# Polar metabolites in human plasma from septic shock, cardiogenic shock, bacteremia without sepsis and ambulatory controls

Blood plasma was collected from adults in four clinical groups and profiled by untargeted hydrophilic-interaction LC-MS. Septic shock is infection-driven circulatory failure with organ dysfunction and is thought to involve mitochondrial impairment. Cardiogenic shock, in which the failing heart causes circulatory collapse, serves as a non-infectious shock comparison. Bacteremia without sepsis controls for infection alone, and healthy ambulatory people give the baseline.

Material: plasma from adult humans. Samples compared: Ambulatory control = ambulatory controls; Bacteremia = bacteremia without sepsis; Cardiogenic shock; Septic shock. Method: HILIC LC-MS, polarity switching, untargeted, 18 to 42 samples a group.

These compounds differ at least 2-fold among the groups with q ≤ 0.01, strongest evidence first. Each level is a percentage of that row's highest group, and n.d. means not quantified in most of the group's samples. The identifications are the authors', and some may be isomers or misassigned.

compound	Ambulatory control	Bacteremia	Cardiogenic shock	Septic shock
Vanillylmandelic acid	11	14	26	100
N-Acetylputrescine	23	48	42	100
4-Acetamidobutanoic acid	17	40	30	100
Cystathionine	13	58	24	100
3-(2-Hydroxyphenyl)propanoic acid	15	72	29	100
Kynurenic acid	19	22	25	100
4-Coumaric acid	22	33	48	100
Uridine or Pseudouridine	100	76	31	17
Phenylacetic acid	22	36	47	100
2-Hydroxy-4-(methylthio)butanoic acid	26	65	32	100
4-Hydroxyphenyllactic acid	25	33	43	100
Pentose	20	56	29	100
N-Acetylphenylalanine	20	56	38	100
Phenol	8	2	100	5
Formiminoglutamic acid	21	57	51	100
N-Acetylcysteine	27	35	30	100
Hydroxybenzoic acid or Salicylic acid	25	4	100	11
Gluconic acid	33	57	38	100
Indole-3-acetamide	30	87	47	100
3-Aminosalicylic acid or 3-Hydroxyanthranilic acid	30	46	48	100
Nicotinamide	100	29	34	40
3-Ureidopropionic acid	39	71	40	100
Pyrrole-2-carboxylic acid	100	81	47	33
Erythritol	36	46	54	100
Uridine	100	65	43	36
Trigonelline	100	40	14	42
Glyoxylic acid	100	80	29	38
Biotin	47	49	22	100
Urocanic acid	100	49	29	58
N-Acetylmethionine	35	61	38	100
Cortisol	39	72	59	100
Hydroxydodecanoic acid	100	49	37	75
Riboflavin	27	67	55	100
Arginine	100	69	47	59
N-Methyl-2-pyridone-5-carboxamide	35	52	54	100
Phosphorylcholine	100	71	48	45

Septic shock plasma carries the highest levels of many catabolic and microbial or dietary products, including vanillylmandelic acid (a catecholamine breakdown product), kynurenic acid, N-acetylputrescine, 4-acetamidobutanoate and cystathionine. Uridine, nicotinamide and trigonelline are instead highest in ambulatory controls. The groups differ in medication and kidney function as well as diagnosis, so some peaks may reflect treatment rather than disease: salicylate-like signals and phenol peak in cardiogenic shock, and vasopressor or steroid therapy could raise vanillylmandelic acid and cortisol in septic shock.